## Plasma lipid species in Ldlr-/- mice fed cis- or trans-fat high-fat diets, with or without myriocin

Male and female Ldlr-/- mice, which lack the LDL receptor and develop hypercholesterolaemia and atherosclerosis on fatty diets, were fed 60% high-fat diets for 16 weeks. The fat came from lard plus olive oil (rich in cis monounsaturated fatty acids) or from Primex, a partially hydrogenated vegetable oil containing trans fatty acids. Half the mice on each diet also received myriocin in the food; myriocin inhibits serine palmitoyltransferase, the first enzyme of sphingolipid synthesis. Plasma lysophospholipids, phospholipids, diglycerides, triglycerides and cholesteryl esters were profiled.

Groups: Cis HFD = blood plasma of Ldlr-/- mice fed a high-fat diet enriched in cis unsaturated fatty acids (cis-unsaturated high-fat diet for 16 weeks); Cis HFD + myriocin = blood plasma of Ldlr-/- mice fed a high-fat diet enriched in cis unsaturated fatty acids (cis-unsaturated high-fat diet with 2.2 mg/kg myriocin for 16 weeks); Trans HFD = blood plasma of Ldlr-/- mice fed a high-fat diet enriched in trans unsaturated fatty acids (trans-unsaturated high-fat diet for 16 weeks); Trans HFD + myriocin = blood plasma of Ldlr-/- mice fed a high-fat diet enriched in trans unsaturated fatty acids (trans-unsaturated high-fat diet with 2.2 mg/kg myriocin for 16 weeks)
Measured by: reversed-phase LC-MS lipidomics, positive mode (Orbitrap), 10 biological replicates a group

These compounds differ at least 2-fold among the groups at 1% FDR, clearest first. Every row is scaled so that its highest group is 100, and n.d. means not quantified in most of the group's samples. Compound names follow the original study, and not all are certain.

| Metabolite | Cis HFD | Cis HFD + myriocin | Trans HFD | Trans HFD + myriocin |
| --- | --- | --- | --- | --- |
| DG 38:6 | 100 | 29 | 51 | 3 |
| TG 50:5 | 26 | 6 | 100 | 25 |
| TG 50:4 | 29 | 6 | 100 | 25 |
| TG 50:6 | 26 | 4 | 100 | 29 |
| PC 32:3 | 16 | 11 | 100 | 75 |
| TG 52:6 | 38 | 9 | 100 | 34 |
| TG 52:5 | 35 | 10 | 100 | 36 |
| TG 58:8 | 100 | 34 | 43 | 11 |
| TG 56:8 | 100 | 27 | 55 | 14 |
| TG 56:7 | 100 | 29 | 64 | 17 |
| PC 34:4 | 30 | 17 | 100 | 73 |
| TG 50:7 | 30 | 4 | 100 | 31 |
| DG 38:5 | 100 | 22 | 79 | 10 |
| TG 48:3 | 46 | 10 | 100 | 20 |
| PC 36:7 | 32 | 13 | 100 | 66 |
| TG 52:7 | 39 | 9 | 100 | 37 |
| TG 54:4 | 65 | 22 | 100 | 33 |
| TG 48:0 | 100 | 37 | 11 | 24 |
| TG 54:7 | 91 | 19 | 100 | 28 |
| TG 56:6 | 100 | 36 | 76 | 21 |
| TG 54:6 | 100 | 24 | 92 | 27 |
| DG 36:1 | 66 | 12 | 100 | 12 |
| TG 54:8 | 74 | 15 | 100 | 29 |
| DG 38:3 | 40 | 9 | 100 | 16 |
| TG 52:8 | 39 | 9 | 100 | 39 |
| TG 50:3 | 48 | 13 | 100 | 30 |
| DG 38:1 | 92 | 17 | 100 | 14 |
| DG 36:3 | 48 | 12 | 100 | 24 |
| TG 54:2 | 76 | 27 | 100 | 20 |
| PE 36:5 | 39 | 17 | 100 | 71 |
| TG 58:6 | 100 | 35 | 70 | 20 |
| TG 58:3 | 79 | 31 | 100 | 19 |
| PC 42:10 | 100 | 45 | 21 | 11 |
| TG 56:3 | 97 | 31 | 100 | 25 |
| LPC 22:6 | 100 | 52 | 21 | 17 |
| TG 56:2 | 95 | 37 | 100 | 18 |
| TG 52:4 | 51 | 20 | 100 | 40 |
| LPC 16:1 | 43 | 23 | 100 | 72 |
| PE 36:3 | 15 | 18 | 69 | 100 |
| TG 48:2 | 79 | 19 | 100 | 28 |
| TG 60:5 | 79 | 35 | 100 | 19 |
| LPC 18:0 | 100 | 50 | 54 | 27 |
| DG 36:2 | 75 | 19 | 100 | 20 |
| TG 58:2 | 49 | 23 | 100 | 16 |
| LPE 22:6 | 100 | 53 | 28 | 21 |
| TG 54:1 | 100 | 44 | 67 | 21 |
| PC 34:0 | 100 | 67 | 48 | 31 |
| DG 38:4 | 80 | 21 | 100 | 20 |
| DG 34:3 | 20 | 7 | 100 | 17 |
| TG 60:8 | 100 | 43 | 58 | 19 |
| PE 34:2 | 16 | 25 | 72 | 100 |
| TG 50:0 | 100 | 46 | 15 | 34 |
| TG 60:4 | 66 | 33 | 100 | 21 |
| TG 50:2 | 76 | 24 | 100 | 35 |
| DG 34:1 | 94 | 20 | 100 | 18 |
| TG 60:3 | 95 | 43 | 100 | 22 |
| LPE 22:5 | 37 | 23 | 100 | 59 |
| TG 58:7 | 100 | 43 | 81 | 26 |
| TG 56:1 | 100 | 54 | 83 | 22 |
| PC 38:8 | 50 | 23 | 100 | 53 |
| PC 38:6 | 100 | 67 | 52 | 32 |
| TG 60:7 | 97 | 42 | 100 | 25 |
| LPC 20:0 | 100 | 58 | 43 | 23 |
| TG 52:0 | 100 | 74 | 20 | 48 |
| PC 36:0 | 100 | 49 | 44 | 23 |
| CE 24:3 | 18 | 62 | 78 | 100 |
| CE 20:5 | 100 | 67 | 27 | 46 |
| PE 38:5 | 38 | 43 | 89 | 100 |
| TG 60:2 | 69 | 51 | 100 | 23 |
| PE 38:6 | 100 | 67 | 52 | 37 |
| TG 58:1 | 84 | 64 | 100 | 29 |
| DG 36:0 | 43 | 45 | 79 | 100 |
| LPE 18:0 | 100 | 66 | 54 | 46 |
| CE 22:6 | 100 | 67 | 47 | 38 |
| CE 20:2 | 50 | 50 | 86 | 100 |
| CE 20:1 | 32 | 50 | 65 | 100 |
| LPC 18:3 | 48 | 53 | 68 | 100 |

Many triglyceride and diglyceride species are highest on the trans-fat diet, especially shorter TG 50 and 52 species, while highly unsaturated species such as TG 56:8, TG 58:8 and DG 38:6 are highest on the cis diet. In most glyceride species shown, levels are markedly lower in both myriocin arms than in the matching diet alone, consistent with reports that blocking sphingolipid synthesis lowers plasma lipoproteins. Levels are raw peak areas, and the groups mix male and female mice.